Protein profiles of microdissected lung regions in human idiopathic pulmonary fibrosis and nonfibrotic controls (1 to 319 of 2236)

Formalin-fixed, paraffin-embedded human lung sections were stained, and laser capture microdissection was used to cut out individual structures. From nonfibrotic control lungs, alveoli and small airways were captured. From lungs with idiopathic pulmonary fibrosis (IPF), the captures were normal-appearing alveoli, distal airways, honeycomb cysts, fibroblastic foci and the epithelium that lines those foci. Fibroblastic foci are clusters of activated fibroblasts and myofibroblasts at the leading edge of scarring, while honeycomb cysts are remodelled, airway-like spaces lined by mucus-producing epithelium; the cohort was balanced for carriers of the MUC5B promoter variant, the main genetic risk factor for IPF.

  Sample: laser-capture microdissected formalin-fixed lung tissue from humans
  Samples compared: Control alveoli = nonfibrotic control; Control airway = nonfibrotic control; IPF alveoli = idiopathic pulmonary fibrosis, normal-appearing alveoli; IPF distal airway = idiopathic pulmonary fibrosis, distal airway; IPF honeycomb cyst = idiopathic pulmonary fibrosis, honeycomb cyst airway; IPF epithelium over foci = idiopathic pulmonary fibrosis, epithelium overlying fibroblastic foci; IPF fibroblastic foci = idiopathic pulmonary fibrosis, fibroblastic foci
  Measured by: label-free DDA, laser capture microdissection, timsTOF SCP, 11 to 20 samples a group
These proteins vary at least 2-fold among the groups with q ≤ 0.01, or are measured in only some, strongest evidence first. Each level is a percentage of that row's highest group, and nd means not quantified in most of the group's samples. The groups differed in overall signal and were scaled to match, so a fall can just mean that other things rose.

symbol,description,Control alveoli,Control airway,IPF alveoli,IPF distal airway,IPF honeycomb cyst,IPF epithelium over foci,IPF fibroblastic foci
CAPS,Calcyphosin,nd,100,<1,80,35,3,<1
CALD1,Caldesmon,6,nd,8,<1,<1,12,100
TAGLN,Transgelin,2,<1,5,1,1,8,100
MYH11,Myosin-11,3,<1,4,<1,2,4,100
FLNC,Filamin-C,nd,nd,1,<1,nd,4,100
GSTA2,Glutathione S-transferase A2,nd,51,<1,100,39,1,1
EMILIN1,EMILIN-1,30,<1,32,2,2,13,100
CAV1,Caveolin-1,97,2,100,1,2,7,68
FN1,Fibronectin,18,1,33,1,2,52,100
EPPK1,Epiplakin,41,100,19,94,92,96,1
CAVIN1,Caveolae-associated protein 1,100,2,90,1,3,10,82
PALLD,Palladin,8,nd,9,2,2,22,100
AGR3,Anterior gradient protein 3,9,100,15,91,83,18,2
TPPP3,Tubulin polymerization-promoting protein family member 3,2,100,4,96,36,5,3
COL6A3,Collagen alpha-3(VI) chain,23,3,23,5,2,7,100
AOC3,Amine oxidase [copper-containing] 3,89,5,63,1,2,6,100
ACTG2,"Actin, gamma-enteric smooth muscle",6,1,9,1,2,4,100
CSRP1,Cysteine and glycine-rich protein 1,14,2,13,3,4,8,100
TNS1,Tensin-1,53,6,36,2,1,7,100
MYLK,"Myosin light chain kinase, smooth muscle",24,7,25,3,1,12,100
ALOX15,Polyunsaturated fatty acid lipoxygenase ALOX15,nd,96,nd,100,36,2,<1
FBLN1,Fibulin-1,8,2,21,2,2,43,100
COL6A2,Collagen alpha-2(VI) chain,34,4,35,5,1,8,100
AIDA,"Axin interactor, dorsalization-associated protein",100,36,40,38,<1,26,<1
LAMB2,Laminin subunit beta-2,79,5,82,2,2,22,100
COL6A1,Collagen alpha-1(VI) chain,34,4,34,6,2,8,100
DES,Desmin,3,<1,4,<1,<1,1,100
AGR2,Anterior gradient protein 2 homolog,nd,75,3,62,100,18,2
CAVIN2,Caveolae-associated protein 2,100,7,90,3,6,5,29
FLNA,Filamin-A,23,4,27,3,5,26,100
COL4A1,Collagen alpha-1(IV) chain,49,3,48,3,2,10,100
CNN1,Calponin-1,nd,nd,<1,nd,<1,2,100
ARHGAP18,Rho GTPase-activating protein 18,nd,89,9,100,55,9,2
NHERF2,Na(+)/H(+) exchange regulatory cofactor NHE-RF2,98,25,100,16,23,24,3
EHD2,EH domain-containing protein 2,100,3,97,2,5,9,60
HSPG2,Basement membrane-specific heparan sulfate proteoglycan core protein,18,3,43,5,3,23,100
ALCAM,CD166 antigen,nd,93,10,100,50,15,2
TPM1,Tropomyosin alpha-1 chain,4,<1,6,3,3,16,100
ZYX,Zyxin,45,3,61,4,7,35,100
AK8,Adenylate kinase 8,nd,2,nd,2,<1,nd,100
ABCF3,ATP-binding cassette sub-family F member 3,nd,nd,100,1,<1,nd,nd
ICAM1,Intercellular adhesion molecule 1,66,4,76,3,8,100,13
MYO1C,Unconventional myosin-Ic,89,6,100,3,8,14,56
VCAN,Versican core protein,7,nd,12,1,2,16,100
AFDN,Afadin,21,100,30,74,57,23,2
FHL1,Four and a half LIM domains protein 1,31,5,46,3,3,10,100
CLIC4,Chloride intracellular channel protein 4,33,3,35,5,9,22,100
MYL9,Myosin regulatory light polypeptide 9,14,nd,18,nd,2,12,100
DHX29,ATP-dependent RNA helicase DHX29,100,nd,43,nd,<1,nd,nd
PLXNB2,Plexin-B2,100,78,64,39,29,39,1
FDXR,"NADPH:adrenodoxin oxidoreductase, mitochondrial",nd,100,4,91,42,19,3
MYH10,Myosin-10,30,4,31,4,4,6,100
CFAP46,Cilia- and flagella-associated protein 46,nd,<1,nd,<1,13,nd,100
LAMC1,Laminin subunit gamma-1,31,4,61,2,2,11,100
ANXA6,Annexin A6,33,5,45,6,6,17,100
TPM2,Tropomyosin beta chain,nd,nd,3,1,2,2,100
EVPL,Envoplakin,84,47,76,27,39,100,3
PDLIM7,PDZ and LIM domain protein 7,17,5,4,1,1,23,100
GOLGA3,Golgin subfamily A member 3,100,54,51,8,10,20,<1
FERMT2,Fermitin family homolog 2,19,nd,30,2,1,7,100
COL8A1,Collagen alpha-1(VIII) chain,9,4,9,3,2,2,100
NID1,Nidogen-1,77,2,100,2,nd,41,75
PRELP,Prolargin,15,3,16,3,2,6,100
COL3A1,Collagen alpha-1(III) chain,8,4,8,12,2,2,100
COL4A2,Collagen alpha-2(IV) chain,77,5,82,3,2,29,100
ADH1B,All-trans-retinol dehydrogenase [NAD(+)] ADH1B,52,5,45,7,6,6,100
ILK,Scaffold protein ILK,50,6,50,6,9,27,100
FBN1,Fibrillin-1,11,8,28,10,4,7,100
MUC5B,Mucin-5B,15,16,7,34,100,6,<1
TGFBI,Transforming growth factor-beta-induced protein ig-h3,11,3,14,6,2,15,100
LRBA,Lipopolysaccharide-responsive and beige-like anchor protein,20,100,14,94,79,38,4
DNAJB6,DnaJ homolog subfamily B member 6,nd,81,nd,100,38,11,3
CORO1C,Coronin-1C,27,nd,28,3,5,52,100
LAMA5,Laminin subunit alpha-5,35,5,55,3,1,11,100
PARVA,Alpha-parvin,nd,nd,17,5,6,7,100
FGG,Fibrinogen gamma chain,59,4,56,8,7,42,100
ARHGEF7,Rho guanine nucleotide exchange factor 7,nd,nd,100,1,<1,nd,<1
PODN,Podocan,nd,100,nd,45,16,nd,1
COL1A1,Collagen alpha-1(I) chain,8,4,7,6,1,3,100
ITIH2,Inter-alpha-trypsin inhibitor heavy chain H2,39,4,82,13,7,46,100
TLN1,Talin-1,44,7,56,7,13,30,100
SCGB1A1,Uteroglobin,nd,63,2,100,36,1,4
ALDH3B1,Aldehyde dehydrogenase family 3 member B1,nd,78,4,100,37,4,nd
TPM4,Tropomyosin alpha-4 chain,43,9,41,8,10,39,100
COL1A2,Collagen alpha-2(I) chain,12,6,10,8,1,4,100
TUBB6,Tubulin beta-6 chain,17,3,21,3,4,44,100
ARPC1B,Actin-related protein 2/3 complex subunit 1B,18,2,30,18,27,35,100
MYH14,Myosin-14,80,100,68,77,49,83,8
ACTN1,Alpha-actinin-1,22,8,24,11,12,38,100
EHD1,EH domain-containing protein 1,90,11,95,9,13,24,100
BPIFB1,BPI fold-containing family B member 1,1,9,2,12,100,3,<1
VIM,Vimentin,79,13,100,9,14,64,75
CIMAP1B,Ciliary microtubule associated protein 1B,nd,100,nd,84,29,3,nd
SERPINH1,Serpin H1,20,5,32,6,13,53,100
FBLN5,Fibulin-5,28,8,67,5,4,15,100
CCAR2,Cell cycle and apoptosis regulator protein 2,19,91,21,100,65,47,7
ABCD3,ATP-binding cassette sub-family D member 3,nd,85,20,100,72,25,5
FGB,Fibrinogen beta chain,95,4,100,9,9,56,97
SERPINB2,Plasminogen activator inhibitor 2,87,33,100,15,11,29,1
S100A4,Protein S100-A4,99,9,100,10,17,49,88
ITIH1,Inter-alpha-trypsin inhibitor heavy chain H1,16,5,27,9,7,29,100
COL5A1,Collagen alpha-1(V) chain,26,5,17,6,1,8,100
TNC,Tenascin,7,4,8,2,4,32,100
AKAP12,A-kinase anchor protein 12,nd,nd,3,nd,nd,nd,100
DPYSL2,Dihydropyrimidinase-related protein 2,78,19,100,10,13,51,79
COL12A1,Collagen alpha-1(XII) chain,7,nd,3,<1,nd,5,100
CFAP20,Cilia- and flagella-associated protein 20,nd,90,nd,100,38,17,6
SERPINF1,Pigment epithelium-derived factor,nd,4,4,15,16,13,100
EPB41L2,Band 4.1-like protein 2,52,9,79,13,11,12,100
COL14A1,Collagen alpha-1(XIV) chain,nd,nd,nd,nd,nd,2,100
RRAS,Ras-related protein R-Ras,71,15,56,7,9,17,100
SARG,Specifically androgen-regulated gene protein,75,69,69,44,72,100,5
A2M,Alpha-2-macroglobulin,43,5,98,16,11,47,100
COL5A2,Collagen alpha-2(V) chain,14,4,11,7,2,11,100
PRDX5,"Peroxiredoxin-5, mitochondrial",13,74,11,100,53,14,14
RUVBL2,RuvB-like 2,12,100,13,83,46,17,12
FKBP9,Peptidyl-prolyl cis-trans isomerase FKBP9,nd,nd,13,4,5,13,100
ELANE,Neutrophil elastase,67,5,49,3,5,14,100
GPRC5A,Retinoic acid-induced protein 3,100,16,53,4,9,37,nd
EML2,Echinoderm microtubule-associated protein-like 2,12,100,16,94,78,19,16
TKFC,Triokinase/FMN cyclase,nd,81,10,100,64,19,8
CYB5A,Cytochrome b5,41,100,58,48,53,35,7
NUP107,Nuclear pore complex protein Nup107,100,1,17,3,3,nd,2
KRT18,"Keratin, type I cytoskeletal 18",33,83,58,75,53,100,9
TPSB2,Tryptase beta-2,30,4,100,4,12,18,95
PGM5,Phosphoglucomutase-like protein 5,nd,nd,6,nd,3,4,100
NNMT,Nicotinamide N-methyltransferase,nd,nd,nd,3,15,17,100
C1QC,Complement C1q subcomponent subunit C,nd,nd,33,nd,4,23,100
LGALS1,Galectin-1,20,7,31,8,9,21,100
RUVBL1,RuvB-like 1,nd,100,10,78,41,21,10
PRMT5,Protein arginine N-methyltransferase 5,25,100,31,61,47,32,9
KRT19,"Keratin, type I cytoskeletal 19",47,79,43,66,67,100,10
CLIC6,Chloride intracellular channel protein 6,nd,99,nd,100,79,15,4
TIAL1,Nucleolysin TIAR,100,6,21,2,2,1,<1
SVIL,Supervillin,nd,nd,6,9,10,16,100
DPT,Dermatopontin,31,15,25,10,3,8,100
NHERF1,Na(+)/H(+) exchange regulatory cofactor NHE-RF1,34,82,35,100,91,44,6
VCL,Vinculin,50,13,44,11,13,29,100
VTN,Vitronectin,74,5,53,6,4,26,100
MYH9,Myosin-9,55,19,57,14,23,53,100
MAL2,Protein MAL2,100,73,65,40,39,84,8
HSPA12B,Heat shock 70 kDa protein 12B,99,nd,100,nd,nd,4,7
DHRS4,Dehydrogenase/reductase SDR family member 4,nd,3,100,4,3,3,1
GPD2,"Glycerol-3-phosphate dehydrogenase, mitochondrial",58,70,52,91,100,67,7
EFEMP1,EGF-containing fibulin-like extracellular matrix protein 1,9,nd,25,4,3,12,100
DBN1,Drebrin,18,nd,41,4,9,100,80
ITGAV,Integrin alpha-V,nd,nd,nd,6,4,42,100
CFH,Complement factor H,19,5,18,8,13,26,100
ALDH1A1,Aldehyde dehydrogenase 1A1,17,100,17,93,65,12,20
MFAP2,Microfibrillar-associated protein 2,25,15,50,11,4,8,100
DDX23,Probable ATP-dependent RNA helicase DDX23,nd,76,3,69,100,10,<1
PLS3,Plastin-3,38,8,42,8,13,40,100
NANS,N-acetylneuraminate-9-phosphate synthase,nd,70,7,100,71,13,15
KRT8,"Keratin, type II cytoskeletal 8",18,91,42,100,62,91,11
LMCD1,LIM and cysteine-rich domains protein 1,62,nd,54,7,7,13,100
RPA1,Replication protein A 70 kDa DNA-binding subunit,nd,3,nd,8,8,1,100
VAV1,Proto-oncogene vav,nd,100,<1,<1,<1,<1,1
FGA,Fibrinogen alpha chain,97,6,90,11,12,69,100
MYCBP,c-Myc-binding protein,nd,49,nd,100,49,nd,5
TNXB,Tenascin-X,nd,nd,32,5,nd,4,100
PRX,Periaxin,65,nd,100,nd,nd,6,3
CRIP2,Cysteine-rich protein 2,16,6,22,14,20,16,100
PODXL,Podocalyxin,100,nd,86,nd,nd,7,25
AGER,Advanced glycosylation end product-specific receptor,100,3,40,nd,nd,5,2
COL15A1,Collagen alpha-1(XV) chain,nd,nd,8,4,nd,11,100
SEPTIN11,Septin-11,31,17,40,18,18,25,100
SRI,Sorcin,23,100,24,73,54,30,17
ATL3,Atlastin-3,nd,6,9,16,31,13,100
ACIN1,Apoptotic chromatin condensation inducer in the nucleus,nd,38,16,89,100,46,3
POTEI,POTE ankyrin domain family member I,40,19,100,5,4,73,6
ALOX5AP,Arachidonate 5-lipoxygenase-activating protein,72,16,100,9,21,70,26
HDLBP,Vigilin,7,20,13,35,37,27,100
PPP1R12A,Protein phosphatase 1 regulatory subunit 12A,28,13,21,11,16,20,100
BASP1,Brain acid soluble protein 1,nd,37,9,100,48,6,99
PTGES3,Prostaglandin E synthase 3,nd,64,13,100,87,9,61
TUBB,Tubulin beta chain,95,27,100,18,29,74,99
CTSG,Cathepsin G,100,8,70,6,9,16,68
COL18A1,Collagen alpha-1(XVIII) chain,56,10,59,10,7,31,100
HPX,Hemopexin,9,5,38,16,19,35,100
LPP,Lipoma-preferred partner,nd,nd,9,6,7,9,100
SPTB,"Spectrin beta chain, erythrocytic",100,1,38,nd,1,17,2
SRRM2,Serine/arginine repetitive matrix protein 2,36,100,28,59,39,52,4
PLG,Plasminogen,16,nd,40,8,6,57,100
LGALS9,Galectin-9,nd,31,41,30,59,100,6
CORO1A,Coronin-1A,79,6,66,11,22,41,100
CAVIN3,Caveolae-associated protein 3,nd,nd,8,nd,nd,nd,100
NAPSA,Napsin-A,29,4,62,8,20,100,25
MAP4,Microtubule-associated protein 4,29,12,36,15,14,24,100
TGM2,Protein-glutamine gamma-glutamyltransferase 2,40,9,37,21,20,14,100
MYL12B,Myosin regulatory light chain 12B,61,24,65,18,19,49,100
NID2,Nidogen-2,nd,nd,12,nd,nd,5,100
C4B,Complement C4-B,20,8,33,16,27,27,100
SCCPDH,Saccharopine dehydrogenase-like oxidoreductase,nd,100,12,98,50,17,17
TOP1,DNA topoisomerase 1,nd,5,100,5,3,7,1
BGN,Biglycan,20,9,18,5,nd,6,100
GOLGA1,Golgin subfamily A member 1,nd,nd,100,nd,3,84,nd
GOLGA4,Golgin subfamily A member 4,nd,2,100,5,5,11,46
KRT7,"Keratin, type II cytoskeletal 7",33,31,30,29,51,100,9
CROCC,Rootletin,nd,100,nd,95,32,4,nd
CD44,CD44 antigen,99,11,81,12,34,66,100
ANXA3,Annexin A3,100,20,59,11,19,35,12
LUM,Lumican,9,6,20,11,6,18,100
SPR,Sepiapterin reductase,30,97,34,100,80,40,9
MYL6,Myosin light polypeptide 6,58,25,61,20,21,49,100
SEPTIN2,Septin-2,27,19,30,27,24,24,100
ARHGAP1,Rho GTPase-activating protein 1,nd,10,22,21,27,25,100
ACTB,"Actin, cytoplasmic 1",72,26,78,21,19,56,100
SLTM,SAFB-like transcription modulator,100,30,27,23,14,18,4
DCN,Decorin,nd,nd,5,7,nd,nd,100
PRPH,Peripherin,100,42,79,36,28,70,2
SCEL,Sciellin,92,13,90,10,18,100,8
HP,Haptoglobin,29,3,63,7,13,39,100
HSPH1,Heat shock protein 105 kDa,7,84,5,100,68,16,14
ATP2A2,Sarcoplasmic/endoplasmic reticulum calcium ATPase 2,16,78,23,100,54,37,61
JPT2,Jupiter microtubule associated homolog 2,nd,100,nd,100,79,43,14
HSD17B4,Peroxisomal multifunctional enzyme type 2,93,24,100,21,25,44,16
RSU1,Ras suppressor protein 1,nd,nd,46,10,10,20,100
EPB41,Protein 4.1,nd,nd,100,10,7,89,10
C3,Complement C3,27,9,50,20,32,36,100
AAR2,Protein AAR2 homolog,nd,nd,nd,5,4,nd,100
ITGB1,Integrin beta-1,34,13,76,15,14,28,100
GSN,Gelsolin,48,25,57,22,35,67,100
SORD,Sorbitol dehydrogenase,nd,55,nd,100,96,9,7
PECAM1,Platelet endothelial cell adhesion molecule,64,nd,100,nd,nd,9,36
NCEH1,Neutral cholesterol ester hydrolase 1,52,31,63,18,19,100,8
SORBS1,Sorbin and SH3 domain-containing protein 1,nd,nd,7,nd,nd,5,100
PDLIM2,PDZ and LIM domain protein 2,100,19,94,7,17,42,27
SFTPA2,Pulmonary surfactant-associated protein A2,100,18,76,6,9,62,5
IGKC,Immunoglobulin kappa constant,25,9,45,21,26,43,100
AHSA1,Activator of 90 kDa heat shock protein ATPase homolog 1,nd,100,nd,95,71,16,5
APOA1,Apolipoprotein A-I,12,5,48,14,16,25,100
STOM,Stomatin,98,30,100,14,23,58,41
COL2A1,Collagen alpha-1(II) chain,nd,20,2,8,4,6,100
TMOD3,Tropomodulin-3,21,16,23,22,16,23,100
DEFA1,Neutrophil defensin 1,100,6,35,5,6,11,26
HSPB6,Heat shock protein beta-6,nd,nd,10,nd,4,nd,100
ARPC5,Actin-related protein 2/3 complex subunit 5,69,27,68,19,35,62,100
SMARCC2,SWI/SNF complex subunit SMARCC2,nd,82,31,100,77,72,13
DPYSL3,Dihydropyrimidinase-related protein 3,15,17,32,6,11,33,100
F13A1,Coagulation factor XIII A chain,24,nd,32,9,4,7,100
TUBB4B,Tubulin beta-4B chain,28,100,30,88,39,27,23
TST,Thiosulfate sulfurtransferase,40,100,36,83,91,44,8
RTN4,Reticulon-4,100,29,94,21,13,82,58
C5,Complement C5,nd,18,7,2,1,9,100
IGHG1,Immunoglobulin heavy constant gamma 1,49,11,66,21,25,65,100
KANK2,KN motif and ankyrin repeat domain-containing protein 2,26,nd,18,nd,nd,5,100
PTGIS,Prostacyclin synthase,nd,nd,13,nd,nd,8,100
CTNND1,Catenin delta-1,68,87,66,100,96,66,13
VAT1,Synaptic vesicle membrane protein VAT-1 homolog,100,24,96,24,23,45,96
FSCN1,Fascin,79,11,100,nd,7,92,81
BST2,Bone marrow stromal antigen 2,98,nd,100,nd,nd,11,18
PDXDC1,Pyridoxal-dependent decarboxylase domain-containing protein 1,100,14,<1,2,4,<1,<1
C4BPA,C4b-binding protein alpha chain,35,nd,23,nd,3,21,100
OGN,Mimecan,5,7,17,12,4,14,100
NUP205,Nuclear pore complex protein Nup205,nd,10,100,7,6,3,2
GMFG,Glia maturation factor gamma,92,12,100,14,26,73,95
ITGA1,Integrin alpha-1,24,nd,53,nd,nd,6,100
OSGEP,tRNA N6-adenosine threonylcarbamoyltransferase,nd,83,30,100,88,49,11
CLIC3,Chloride intracellular channel protein 3,92,12,100,nd,8,47,nd
MAP1A,Microtubule-associated protein 1A,nd,80,nd,100,51,nd,4
NUP160,Nuclear pore complex protein Nup160,nd,nd,100,5,5,nd,nd
SNX9,Sorting nexin-9,nd,nd,nd,nd,10,10,100
C1S,Complement C1s subcomponent,nd,nd,36,7,8,34,100
ITGB2,Integrin beta-2,77,5,100,6,20,53,63
LIMS1,LIM and senescent cell antigen-like-containing domain protein 1,74,nd,80,10,14,47,100
DCXR,L-xylulose reductase,100,57,72,48,46,79,13
RBM14,RNA-binding protein 14,32,100,26,58,36,44,14
LRRFIP2,Leucine-rich repeat flightless-interacting protein 2,nd,3,nd,4,3,3,100
MSN,Moesin,96,31,100,26,33,61,80
PML,Protein PML,100,46,51,9,6,34,3
ASL,Argininosuccinate lyase,14,98,14,100,42,17,10
DDAH1,"N(G),N(G)-dimethylarginine dimethylaminohydrolase 1",35,100,39,85,76,29,20
PAPSS1,Bifunctional 3'-phosphoadenosine 5'-phosphosulfate synthase 1,nd,94,nd,100,54,26,9
ANK3,Ankyrin-3,30,80,28,100,67,27,7
CFL1,Cofilin-1,54,24,59,25,34,50,100
SNTB2,Beta-2-syntrophin,nd,15,74,13,13,28,100
PFN2,Profilin-2,nd,100,8,83,41,15,18
EEA1,Early endosome antigen 1,nd,7,19,22,20,29,100
MARCKS,Myristoylated alanine-rich C-kinase substrate,nd,18,18,43,44,6,100
CA2,Carbonic anhydrase 2,100,8,91,10,16,39,42
TF,Serotransferrin,18,8,42,27,22,36,100
MAOB,Amine oxidase [flavin-containing] B,32,77,37,100,35,11,92
POSTN,Periostin,15,10,15,13,7,12,100
DMBT1,Scavenger receptor cysteine-rich domain-containing protein DMBT1,72,28,95,28,100,91,6
GLS,"Glutaminase kidney isoform, mitochondrial",nd,nd,75,13,17,100,53
NPNT,Nephronectin,85,29,89,8,6,17,100
MBNL1,Muscleblind-like protein 1,100,14,60,6,6,39,8
SCLT1,Sodium channel and clathrin linker 1,nd,2,42,13,17,33,100
CYBRD1,Plasma membrane ascorbate-dependent reductase CYBRD1,100,25,79,11,16,33,88
BAG2,BAG family molecular chaperone regulator 2,nd,nd,100,6,4,44,22
AKR1C3,Aldo-keto reductase family 1 member C3,24,100,22,65,78,24,15
SLC4A1,Band 3 anion transport protein,100,4,100,2,10,52,18
ELN,Elastin,82,8,45,18,10,6,100
APCS,Serum amyloid P-component,57,18,38,15,9,27,100
GPX3,Glutathione peroxidase 3,25,18,52,14,10,31,100
HLA-B,"HLA class I histocompatibility antigen, B alpha chain",80,20,100,16,35,53,33
AP2A1,AP-2 complex subunit alpha-1,29,20,35,24,23,37,100
EPX,Eosinophil peroxidase,19,6,77,3,22,100,90
ARHGEF2,Rho guanine nucleotide exchange factor 2,76,12,63,7,16,100,13
MCU,"Calcium uniporter protein, mitochondrial",46,96,58,100,80,91,25
VWF,von Willebrand factor,35,nd,25,nd,nd,4,100
APOE,Apolipoprotein E,69,9,50,9,10,44,100
ENTPD1,Ectonucleoside triphosphate diphosphohydrolase 1,31,22,49,nd,8,14,100
SF3B3,Splicing factor 3B subunit 3,47,100,37,82,80,69,25
AP1M2,AP-1 complex subunit mu-2,nd,54,14,100,86,34,21
FABP3,"Fatty acid-binding protein, heart",19,nd,25,5,7,37,100
ROCK2,Rho-associated protein kinase 2,20,15,22,27,26,19,100
ABCA3,Phospholipid-transporting ATPase ABCA3,47,nd,100,3,7,25,3
IGHG3,Immunoglobulin heavy constant gamma 3,36,11,66,29,41,54,100
MYADM,Myeloid-associated differentiation marker,92,25,85,16,17,55,100
HLA-DQB1,"HLA class II histocompatibility antigen, DQ beta 1 chain",73,15,81,6,17,100,19
CD163,Scavenger receptor cysteine-rich type 1 protein M130,100,nd,67,6,11,80,51
S100A13,Protein S100-A13,nd,8,11,24,31,9,100
LDHA,L-lactate dehydrogenase A chain,57,23,45,27,44,41,100
MAPRE1,Microtubule-associated protein RP/EB family member 1,30,15,39,29,38,27,100
THUMPD1,THUMP domain-containing protein 1,nd,84,34,98,100,69,15
OCIAD1,OCIA domain-containing protein 1,100,34,70,39,38,68,11
C11orf54,Ester hydrolase C11orf54,41,100,47,68,48,23,7
VASP,Vasodilator-stimulated phosphoprotein,79,26,90,18,30,100,56

Contractile and smooth-muscle proteins (transgelin, myosin-11, desmin, caldesmon, gamma-enteric smooth muscle actin) and collagen VI chains peak in fibroblastic foci, matching their myofibroblast-rich nature. Airway proteins such as TPPP3, AGR3 and calcyphosin peak in airway captures, and AGR2 is highest in honeycomb cysts. Caveolin-1 and the cavins are highest in alveoli, consistent with alveolar type I and endothelial cells. Microdissected regions contain several cell types, and the epithelium lining the foci carries some fibroblast-associated matrix, with fibronectin and fibulin-1 at about half their peak level. The 20 fibroblastic-foci replicates come from at most 12 IPF lungs, so some are repeat captures from the same individuals.